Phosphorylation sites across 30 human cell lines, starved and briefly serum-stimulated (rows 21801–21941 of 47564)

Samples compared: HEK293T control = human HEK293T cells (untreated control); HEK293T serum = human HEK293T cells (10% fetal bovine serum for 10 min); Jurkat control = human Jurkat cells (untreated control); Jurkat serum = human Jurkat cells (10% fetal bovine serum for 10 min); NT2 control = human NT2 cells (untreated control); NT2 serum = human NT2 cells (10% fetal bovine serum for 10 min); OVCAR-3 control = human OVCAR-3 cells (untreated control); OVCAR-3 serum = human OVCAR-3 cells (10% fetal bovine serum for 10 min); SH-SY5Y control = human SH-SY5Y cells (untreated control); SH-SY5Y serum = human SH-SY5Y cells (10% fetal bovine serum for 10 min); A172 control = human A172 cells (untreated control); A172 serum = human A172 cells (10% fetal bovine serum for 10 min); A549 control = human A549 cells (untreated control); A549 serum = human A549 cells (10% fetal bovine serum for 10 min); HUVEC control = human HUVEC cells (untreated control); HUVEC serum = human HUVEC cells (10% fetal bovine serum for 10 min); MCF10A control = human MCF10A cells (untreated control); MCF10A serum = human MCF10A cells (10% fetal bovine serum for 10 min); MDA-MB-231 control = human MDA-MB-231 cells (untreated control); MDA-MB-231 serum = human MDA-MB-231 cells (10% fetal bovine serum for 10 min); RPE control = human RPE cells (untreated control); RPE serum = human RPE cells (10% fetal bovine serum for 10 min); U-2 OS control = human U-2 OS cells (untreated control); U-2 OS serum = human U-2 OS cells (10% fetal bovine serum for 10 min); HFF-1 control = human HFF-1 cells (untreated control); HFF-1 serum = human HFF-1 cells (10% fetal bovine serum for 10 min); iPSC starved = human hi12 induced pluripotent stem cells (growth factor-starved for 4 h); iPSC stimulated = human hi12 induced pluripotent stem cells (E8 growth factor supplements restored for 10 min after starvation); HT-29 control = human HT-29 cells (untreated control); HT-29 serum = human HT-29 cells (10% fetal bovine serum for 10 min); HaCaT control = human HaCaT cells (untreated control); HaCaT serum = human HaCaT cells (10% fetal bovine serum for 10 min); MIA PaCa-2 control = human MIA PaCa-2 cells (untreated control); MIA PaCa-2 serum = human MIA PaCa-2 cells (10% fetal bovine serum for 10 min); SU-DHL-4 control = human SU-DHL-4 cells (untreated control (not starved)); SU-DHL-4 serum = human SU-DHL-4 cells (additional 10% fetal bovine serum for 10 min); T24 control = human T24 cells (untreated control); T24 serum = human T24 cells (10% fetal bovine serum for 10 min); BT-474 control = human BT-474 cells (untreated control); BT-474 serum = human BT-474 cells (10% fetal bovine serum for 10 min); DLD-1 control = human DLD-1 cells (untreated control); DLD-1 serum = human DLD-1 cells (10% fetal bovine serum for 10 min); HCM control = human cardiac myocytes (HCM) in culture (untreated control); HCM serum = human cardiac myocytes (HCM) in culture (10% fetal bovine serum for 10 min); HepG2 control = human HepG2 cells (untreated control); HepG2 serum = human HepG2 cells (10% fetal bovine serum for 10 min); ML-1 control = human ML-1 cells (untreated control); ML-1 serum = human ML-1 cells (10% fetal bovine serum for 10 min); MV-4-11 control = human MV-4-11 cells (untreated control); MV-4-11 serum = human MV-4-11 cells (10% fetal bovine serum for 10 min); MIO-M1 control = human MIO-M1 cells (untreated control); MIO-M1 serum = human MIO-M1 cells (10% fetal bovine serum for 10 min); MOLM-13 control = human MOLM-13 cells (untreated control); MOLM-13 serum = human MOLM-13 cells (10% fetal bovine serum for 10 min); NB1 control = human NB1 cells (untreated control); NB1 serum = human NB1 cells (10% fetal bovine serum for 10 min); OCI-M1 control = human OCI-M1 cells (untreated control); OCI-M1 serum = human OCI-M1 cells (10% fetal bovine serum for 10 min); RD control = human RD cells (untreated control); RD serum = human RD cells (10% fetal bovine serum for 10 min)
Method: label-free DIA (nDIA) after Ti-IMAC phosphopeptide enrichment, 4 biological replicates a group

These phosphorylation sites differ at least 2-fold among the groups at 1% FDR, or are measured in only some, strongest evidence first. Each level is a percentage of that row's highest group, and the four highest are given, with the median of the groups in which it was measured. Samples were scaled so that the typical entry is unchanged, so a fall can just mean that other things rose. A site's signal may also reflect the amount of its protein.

RBMXL1 S165 [Q96E39] [RD control (100), RD serum (96), OVCAR-3 control (<1), OVCAR-3 serum (<1)]
AHNAK S230 [Q09666] [HFF-1 serum (100), HFF-1 control (49), OVCAR-3 serum (46), HCM control (40), median of 30 (5)]
CHP1 T7 [Q99653] [ML-1 serum (100), ML-1 control (82), HFF-1 control (80), HFF-1 serum (74), median of 18 (40)]
DHX30 S380 [Q7L2E3] [SH-SY5Y control (100), NB1 control (93), SH-SY5Y serum (88), NB1 serum (86), median of 54 (26)]
EPB41L5 S524 [Q9HCM4] [HFF-1 serum (100), HUVEC control (87), HFF-1 control (78), T24 serum (53), median of 20 (13)]
CDC42BPB S1191 [Q9Y5S2] [HUVEC serum (100), HUVEC control (99), OVCAR-3 control (80), HFF-1 serum (73), median of 14 (26)]
BRCA1 S1189 [P38398] [U-2 OS serum (100), DLD-1 serum (86), DLD-1 control (80), U-2 OS control (77), median of 46 (31)]
RAPGEF1 S311 [Q13905] [MIO-M1 serum (100), HUVEC control (86), Jurkat control (80), HFF-1 control (77), median of 58 (34)]
CTPS1 S210 [P17812] [ML-1 control (100), A549 control (86), MOLM-13 control (74), ML-1 serum (72), median of 24 (31)]
P3H1 T430 [Q32P28] [HFF-1 control (100), RD control (45), HepG2 control (40), MIO-M1 control (40), median of 18 (15)]
PXK S57 [Q7Z7A4] [SU-DHL-4 control (100), SU-DHL-4 serum (77), MCF10A control (41), MCF10A serum (35), median of 20 (13)]
EXOC2 S404 [Q96KP1] [HFF-1 serum (100), HUVEC control (97), HUVEC serum (93), HCM control (64), median of 26 (24)]
CKAP4 S461 [Q07065] [HCM serum (100), HaCaT serum (25), HaCaT control (21), HUVEC serum (18), median of 14 (11)]
PALM3 S439 [A6NDB9] [NT2 control (100), SH-SY5Y control (74), NT2 serum (74), U-2 OS control (43), median of 12 (14)]
ULK2 S378 [Q8IYT8] [MIO-M1 serum (100), MCF10A control (55), MIO-M1 control (39), MCF10A serum (38), median of 20 (7)]
ARHGEF2 S142 [Q92974] [RD serum (100), RD control (94), A172 control (83), MIO-M1 control (72), median of 26 (15)]
MARK3 S469 [P27448] [HFF-1 control (100), HUVEC control (71), RPE control (68), HCM control (68), median of 60 (29)]
ABI2 Y198 [Q9NYB9] [ML-1 control (100), HCM control (64), HFF-1 serum (54), NB1 control (53), median of 50 (16)]
ERCC5 S1032 [P28715] [ML-1 control (100), ML-1 serum (99), SU-DHL-4 serum (95), HUVEC control (94), median of 50 (41)]
MAPRE2 S223 [Q15555] [HCM control (100), SU-DHL-4 control (93), SU-DHL-4 serum (65), T24 control (57), median of 26 (19)]
PLEKHG1 S1165 [Q9ULL1] [OVCAR-3 control (100), OVCAR-3 serum (76), U-2 OS control (26), U-2 OS serum (19), median of 20 (4)]
CC2D1A S674 [Q6P1N0] [OCI-M1 control (100), OCI-M1 serum (86), NB1 serum (76), NB1 control (69), median of 48 (15)]
RAMAC S36 [Q9BTL3] [U-2 OS control (100), BT-474 serum (92), BT-474 control (92), U-2 OS serum (89), median of 60 (40)]
AHNAK2 S4187 [Q8IVF2] [HFF-1 serum (100), HFF-1 control (49), U-2 OS control (47), MIA PaCa-2 serum (36), median of 6 (36)]
ZNF318 S2101 [Q5VUA4] [SU-DHL-4 control (100), SU-DHL-4 serum (86), HepG2 control (83), HepG2 serum (83), median of 60 (26)]
SRPK2 T498 [P78362] [HUVEC control (100), MIA PaCa-2 control (88), NT2 control (51), NT2 serum (51), median of 10 (11)]
HNRNPM S397 [P52272] [SU-DHL-4 control (100), SU-DHL-4 serum (76), MOLM-13 serum (72), MOLM-13 control (70), median of 60 (27)]
PAK6 Y365 [Q9NQU5] [MCF10A serum (100), OVCAR-3 serum (46), OVCAR-3 control (36), MDA-MB-231 serum (16), median of 12 (4)]
SLX4 S1070 [Q8IY92] [MV-4-11 serum (100), MV-4-11 control (97), SU-DHL-4 control (93), SU-DHL-4 serum (91), median of 60 (32)]
APC S2724 [P25054] [OVCAR-3 control (100), A172 serum (97), HFF-1 control (97), HFF-1 serum (97), median of 42 (22)]
CHTF18 S871 [Q8WVB6] [DLD-1 control (100), DLD-1 serum (92), U-2 OS control (91), U-2 OS serum (84), median of 60 (49)]
NAV1 T1170 [Q8NEY1] [RD control (100), RD serum (77), NB1 control (60), NT2 control (54), median of 22 (37)]
CHAMP1 S297 [Q96JM3] [NT2 serum (100), iPSC stimulated (98), iPSC starved (91), NT2 control (83), median of 60 (37)]
SYDE1 S66 [Q6ZW31] [MDA-MB-231 control (100), A172 control (60), RPE control (55), A172 serum (50), median of 14 (17)]
KIF1A S932 [Q12756] [SH-SY5Y serum (100), NB1 control (100), NB1 serum (96), SH-SY5Y control (68), median of 12 (46)]
GTF2I S210 [P78347] [ML-1 serum (100), HT-29 serum (97), SU-DHL-4 control (78), HT-29 control (78), median of 60 (37)]
PLEKHO2 S468 [Q8TD55] [HFF-1 serum (100), HFF-1 control (75), SU-DHL-4 control (38), SU-DHL-4 serum (36), median of 26 (8)]
PAM16 S69 [Q9Y3D7] [OCI-M1 control (100), OCI-M1 serum (94), A172 serum (44), NB1 control (44), median of 48 (19)]
TNRC6C S575 [Q9HCJ0] [NB1 control (100), NB1 serum (92), SH-SY5Y serum (69), SH-SY5Y control (62), median of 18 (16)]
MAP1B S1690 [P46821] [HUVEC serum (100), A172 serum (50), HUVEC control (49), NB1 serum (28), median of 18 (19)]
TP53BP1 S1148 [Q12888] [ML-1 control (100), ML-1 serum (77), MIO-M1 serum (75), MIO-M1 control (68), median of 24 (16)]
PKP4 S8 [Q99569] [HepG2 control (100), BT-474 control (90), HepG2 serum (70), BT-474 serum (61), median of 28 (15)]
TJP2 T457 [Q9UDY2] [DLD-1 serum (100), DLD-1 control (98), T24 control (96), iPSC stimulated (86), median of 14 (50)]
PITPNM1 S896 [O00562] [HaCaT serum (100), HaCaT control (96), T24 serum (93), MDA-MB-231 serum (91), median of 20 (38)]
ARHGAP17 S88 [Q68EM7] [MV-4-11 control (100), T24 serum (95), U-2 OS serum (90), MV-4-11 serum (80), median of 42 (20)]
TFE3 S556 [P19532] [HFF-1 control (100), A172 serum (76), A172 control (76), RPE control (59), median of 60 (21)]
PPM1G S201 [O15355] [MIA PaCa-2 serum (100), SU-DHL-4 control (77), SU-DHL-4 serum (67), MIA PaCa-2 control (65), median of 18 (22)]
GTPBP4 S578 [Q9BZE4] [HEK293T control (100), SH-SY5Y control (43), HEK293T serum (42), OVCAR-3 control (39), median of 14 (24)]
DNAJC14 S28 [Q6Y2X3] [HCM control (100), HEK293T control (38), HCM serum (32), HT-29 control (29), median of 42 (6)]
DVL1 S676 [O14640] [RPE control (100), HFF-1 control (67), ML-1 control (67), A172 control (62), median of 38 (21)]
MCL1 S64 [Q07820] [iPSC starved (100), iPSC stimulated (83), NT2 control (76), NT2 serum (65), median of 32 (6)]
MTA1 S576 [Q13330] [SH-SY5Y control (100), SH-SY5Y serum (89), NT2 control (70), OVCAR-3 control (70), median of 58 (26)]
BUB1 S593 [O43683] [Jurkat control (100), Jurkat serum (84), OCI-M1 serum (56), BT-474 serum (56), median of 48 (31)]
CDCA2 S24 [Q69YH5] [T24 control (100), NT2 control (97), DLD-1 serum (93), DLD-1 control (86), median of 34 (30)]
ATF7 S246 [P17544] [SU-DHL-4 control (100), SU-DHL-4 serum (83), MCF10A serum (72), BT-474 serum (69), median of 56 (40)]
WASHC2A S498 [Q641Q2] [Jurkat control (100), Jurkat serum (86), T24 serum (80), MIO-M1 control (79), median of 60 (52)]
DAAM2 S1050 [Q86T65] [HCM serum (100), HFF-1 serum (95), HCM control (94), MIO-M1 serum (61), median of 18 (9)]
PAK6 S351 [Q9NQU5] [BT-474 control (100), BT-474 serum (87), DLD-1 control (70), OVCAR-3 control (54), median of 12 (20)]
RECQL4 S323 [O94761] [MOLM-13 control (100), MOLM-13 serum (92), MV-4-11 serum (61), MV-4-11 control (59), median of 40 (23)]
RAD54L2 T1029 [Q9Y4B4] [NB1 serum (100), NB1 control (97), SU-DHL-4 serum (55), MIO-M1 serum (53), median of 28 (18)]
ZNF318 S214 [Q5VUA4] [MOLM-13 control (100), U-2 OS serum (95), MOLM-13 serum (75), OCI-M1 serum (56), median of 32 (12)]
KMT2B T176 [Q9UMN6] [OVCAR-3 control (100), OVCAR-3 serum (76), NB1 serum (63), NB1 control (62), median of 26 (30)]
ODAD4 S616 [Q96NG3] [A172 serum (100), A549 serum (95), A172 control (73), ML-1 control (58), median of 30 (32)]
PLEKHG1 S892 [Q9ULL1] [HT-29 control (100), MCF10A control (93), OVCAR-3 control (90), HT-29 serum (73), median of 16 (32)]
CNK3/IPCEF1 S381 [G9CGD6] [HepG2 control (100), HepG2 serum (84), OCI-M1 control (35), OCI-M1 serum (32), median of 14 (4)]
TJP2 S232 [Q9UDY2] [T24 serum (100), T24 control (55), HUVEC serum (26), HaCaT serum (25), median of 8 (15)]
SON S354 [P18583] [OCI-M1 serum (100), MV-4-11 control (94), MV-4-11 serum (81), DLD-1 serum (63), median of 6 (63)]
ICE1 T1642 [Q9Y2F5] [A549 serum (100), iPSC starved (96), A549 control (93), iPSC stimulated (86), median of 60 (45)]
FLNA S1967 [P21333] [HFF-1 control (100), HFF-1 serum (90), RPE control (70), HUVEC serum (66), median of 12 (40)]
PLEKHG2 S1334 [Q9H7P9] [OVCAR-3 control (100), OVCAR-3 serum (51), ML-1 control (31), RD control (19), median of 10 (11)]
DNAJC12 S160 [Q9UKB3] [OCI-M1 serum (100), OCI-M1 control (95), HEK293T serum (45), SH-SY5Y control (40), median of 22 (16)]
MCM2 S40 [P49736] [SU-DHL-4 serum (100), NT2 control (59), SU-DHL-4 control (56), MIA PaCa-2 control (51), median of 24 (25)]
RCC1 S11 [P18754] [HEK293T control (100), MIA PaCa-2 control (74), HepG2 control (70), HEK293T serum (67), median of 60 (26)]
NPM1 S88 [P06748] [MIO-M1 control (100), DLD-1 control (87), HEK293T control (84), MCF10A serum (83), median of 60 (42)]
YEATS2 S447 [Q9ULM3] [NT2 control (100), HEK293T control (78), NT2 serum (74), Jurkat control (67), median of 60 (34)]
RASAL3 S841 [Q86YV0] [MV-4-11 serum (100), MV-4-11 control (92), MOLM-13 serum (77), MOLM-13 control (61), median of 12 (50)]
EIF2AK4 T667 [Q9P2K8] [HCM serum (100), HFF-1 control (90), HCM control (87), HFF-1 serum (80), median of 60 (30)]
MAP4K4 T181 [O95819] [HepG2 serum (100), HCM serum (96), HCM control (92), HFF-1 control (83), median of 60 (32)]
CHAMP1 S603 [Q96JM3] [NT2 serum (100), NB1 control (89), MV-4-11 serum (87), MV-4-11 control (85), median of 60 (39)]
FIGNL1 S157 [Q6PIW4] [RD control (100), RD serum (74), BT-474 control (74), MIO-M1 serum (63), median of 28 (24)]
SPEG S557 [Q15772] [HFF-1 control (100), HFF-1 serum (76), A172 control (61), HCM serum (55), median of 34 (10)]
SEC61B T5 [P60468] [OVCAR-3 control (100), HCM control (97), OVCAR-3 serum (97), MIO-M1 control (97), median of 28 (49)]
CHAMP1 S164 [Q96JM3] [NB1 serum (100), NB1 control (93), SH-SY5Y control (87), NT2 serum (77), median of 58 (23)]
SCP2 S4 [P22307] [HepG2 control (100), HepG2 serum (91), NB1 serum (76), NB1 control (65), median of 12 (15)]
AHCTF1 S1541 [Q8WYP5] [NT2 serum (100), NT2 control (99), HEK293T serum (88), BT-474 serum (87), median of 60 (46)]
GOLGB1 S3010 [Q14789] [HCM serum (100), MIO-M1 serum (90), HFF-1 serum (90), MCF10A serum (85), median of 54 (23)]
RPS27L S27 [Q71UM5] [MOLM-13 serum (100), MCF10A control (79), MIA PaCa-2 serum (78), OCI-M1 serum (76), median of 60 (38)]
EIF3CL T525 [B5ME19] [SU-DHL-4 control (100), HaCaT control (81), HaCaT serum (78), T24 control (75), median of 60 (18)]
ALKBH5 S361 [Q6P6C2] [MDA-MB-231 serum (100), HEK293T serum (72), SU-DHL-4 control (70), MIO-M1 serum (69), median of 60 (34)]
MED8 S82 [Q96G25] [A549 control (100), MIA PaCa-2 serum (95), A549 serum (86), MIA PaCa-2 control (86), median of 60 (44)]
TLN1 S729 [Q9Y490] [HUVEC control (100), HUVEC serum (85), MIO-M1 serum (64), MIO-M1 control (61), median of 18 (33)]
ATXN2L S391 [Q8WWM7] [HaCaT control (100), HepG2 control (89), iPSC starved (86), OVCAR-3 control (80), median of 60 (55)]
PXN S332 [P49023] [HUVEC control (100), HUVEC serum (26), NT2 control (19), HT-29 serum (13), median of 26 (3)]
LARP1 T649 [Q6PKG0] [ML-1 serum (100), HCM control (97), HCM serum (95), ML-1 control (93), median of 60 (27)]
AJUBA S159 [Q96IF1] [T24 serum (100), DLD-1 control (88), ML-1 control (82), T24 control (80), median of 28 (28)]
PCNP S53 [Q8WW12] [MOLM-13 control (100), NT2 control (98), MOLM-13 serum (97), HepG2 control (86), median of 60 (37)]
NCOR1 T568 [O75376] [OVCAR-3 serum (100), Jurkat control (45), OVCAR-3 control (45), SH-SY5Y control (22), median of 12 (3)]
BRD2 S298 [P25440] [HEK293T control (100), HEK293T serum (73), Jurkat control (60), Jurkat serum (52), median of 60 (17)]
BRD2 S301 [P25440] [HEK293T control (100), HEK293T serum (73), Jurkat control (60), Jurkat serum (52), median of 60 (17)]
PHIP S1560 [Q8WWQ0] [BT-474 serum (100), BT-474 control (72), Jurkat serum (59), OVCAR-3 control (53), median of 52 (29)]
SIK2 S674 [Q9H0K1] [HFF-1 serum (100), U-2 OS serum (47), MIO-M1 serum (33), HCM serum (19), median of 20 (4)]
HUWE1 T1722 [Q7Z6Z7] [NT2 control (100), NT2 serum (80), SH-SY5Y control (51), NB1 serum (45), median of 60 (21)]
TNS3 S660 [Q68CZ2] [A549 control (100), A549 serum (94), RPE control (87), RPE serum (78), median of 54 (36)]
FAM169A S399 [Q9Y6X4] [A172 serum (100), HepG2 serum (98), HepG2 control (89), NT2 serum (82), median of 32 (26)]
RIPOR1 S732 [Q6ZS17] [HUVEC control (100), NB1 serum (86), NB1 control (86), HFF-1 control (71), median of 14 (31)]
PHLDB1 S192 [Q86UU1] [RPE control (100), HT-29 control (87), HT-29 serum (86), RPE serum (81), median of 50 (12)]
MYO9B S1242 [Q13459] [HUVEC control (100), HCM control (90), HFF-1 control (83), MIO-M1 control (76), median of 58 (17)]
KIF20A T832 [O95235] [HaCaT serum (100), OVCAR-3 serum (79), RD control (52), OVCAR-3 control (49), median of 18 (26)]
ATP2A2 S38 [P16615] [MCF10A serum (100), MCF10A control (91), ML-1 control (36), OCI-M1 control (35), median of 50 (13)]
KIAA0319L S1043 [Q8IZA0] [HepG2 serum (100), HT-29 control (79), HT-29 serum (73), ML-1 serum (73), median of 42 (22)]
SMARCA4 S1452 [P51532] [NT2 control (100), SH-SY5Y control (98), SH-SY5Y serum (96), SU-DHL-4 control (85), median of 58 (45)]
PLEKHG3 S1217 [A1L390] [HaCaT control (100), HT-29 control (94), HaCaT serum (59), HT-29 serum (37), median of 14 (4)]
POGZ S274 [Q7Z3K3] [iPSC starved (100), NB1 serum (99), SH-SY5Y serum (98), Jurkat serum (79), median of 36 (22)]
LAD1 S365 [O00515] [MCF10A control (100), HaCaT serum (100), HaCaT control (70), HT-29 control (53), median of 14 (29)]
BRD8 S387 [Q9H0E9] [BT-474 control (100), SU-DHL-4 serum (91), SH-SY5Y control (83), A172 control (81), median of 60 (47)]
BLTP3A S988 [Q6BDS2] [HaCaT control (100), OVCAR-3 control (87), BT-474 control (87), BT-474 serum (84), median of 20 (10)]
GAB2 Y491 [Q9UQC2] [OCI-M1 serum (100), T24 serum (57), SH-SY5Y control (52), SH-SY5Y serum (51), median of 30 (15)]
RGPD8 S1294 [O14715] [NT2 serum (100), NT2 control (80), DLD-1 control (31), RD serum (24), median of 16 (17)]
BCAS3 S871 [Q9H6U6] [HFF-1 serum (100), HFF-1 control (87), MIO-M1 serum (64), MIO-M1 control (59), median of 32 (20)]
FAM83E S4 [Q2M2I3] [BT-474 control (100), BT-474 serum (94), HT-29 serum (34), HT-29 control (34), median of 8 (3)]
ARHGAP24 T452 [Q8N264] [HUVEC control (100), HUVEC serum (83), HCM control (49), HCM serum (39), median of 16 (15)]
NACA T946 [E9PAV3] [RD serum (100), RD control (95), NB1 serum (12), NB1 control (10), median of 6 (10)]
SZRD1 S37 [Q7Z422] [HEK293T control (100), HEK293T serum (89), iPSC starved (78), MIO-M1 serum (76), median of 60 (34)]
PIPSL S407 [A2A3N6] [HEK293T serum (100), HEK293T control (87), ML-1 serum (67), ML-1 control (65), median of 46 (19)]
WASHC2A S333 [Q641Q2] [HFF-1 control (100), HFF-1 serum (94), MCF10A serum (88), A172 control (79), median of 60 (35)]
EIF3CL S39 [B5ME19] [MCF10A serum (100), MIA PaCa-2 serum (82), MCF10A control (77), MIA PaCa-2 control (75), median of 60 (43)]
SKA3 S139 [Q8IX90] [Jurkat serum (100), Jurkat control (93), iPSC stimulated (57), iPSC starved (49), median of 24 (15)]
INPPL1 S1167 [O15357] [OVCAR-3 serum (100), OVCAR-3 control (96), HFF-1 serum (83), HUVEC serum (49), median of 36 (7)]
LAD1 S177 [O00515] [MCF10A control (100), HaCaT control (99), MCF10A serum (67), HT-29 control (66), median of 18 (27)]
PPP1R3F S695 [Q6ZSY5] [ML-1 serum (100), NB1 serum (76), NB1 control (60), MIO-M1 serum (57), median of 32 (8)]
EIF5 S10 [P55010] [HCM serum (100), iPSC starved (97), MIO-M1 serum (93), iPSC stimulated (77), median of 60 (38)]
LATS1 T246 [O95835] [DLD-1 serum (100), DLD-1 control (92), MIO-M1 control (89), HT-29 control (85), median of 60 (48)]
MAP2 T1602 [P11137] [RD serum (100), RD control (92), NB1 control (58), NB1 serum (58), median of 10 (14)]
SLC4A2 S443 [P04920] [MIO-M1 serum (100), MIA PaCa-2 serum (84), MIA PaCa-2 control (82), SU-DHL-4 control (77), median of 58 (35)]
PDZD4 S564 [Q76G19] [iPSC stimulated (100), iPSC starved (84), NT2 control (77), NB1 control (77), median of 8 (73)]
HDDC2 S204 [Q7Z4H3] [OCI-M1 serum (100), OCI-M1 control (93), HEK293T control (64), HEK293T serum (50), median of 20 (6)]
CFAP36 S85 [Q96G28] [OCI-M1 serum (100), OCI-M1 control (90), Jurkat control (90), Jurkat serum (83), median of 18 (36)]
CAD S1900 [P27708] [HEK293T control (100), HEK293T serum (77), A549 control (77), A549 serum (68), median of 60 (27)]
TMEM185B S333 [Q9H7F4] [Jurkat serum (100), Jurkat control (100), HCM control (71), HUVEC control (68), median of 60 (29)]
NAB1 S103 [Q13506] [OVCAR-3 serum (100), ML-1 control (46), T24 serum (38), ML-1 serum (37), median of 22 (13)]
TENT4A Y726 [Q5XG87] [A549 serum (100), NB1 control (89), BT-474 serum (65), SH-SY5Y serum (56), median of 32 (19)]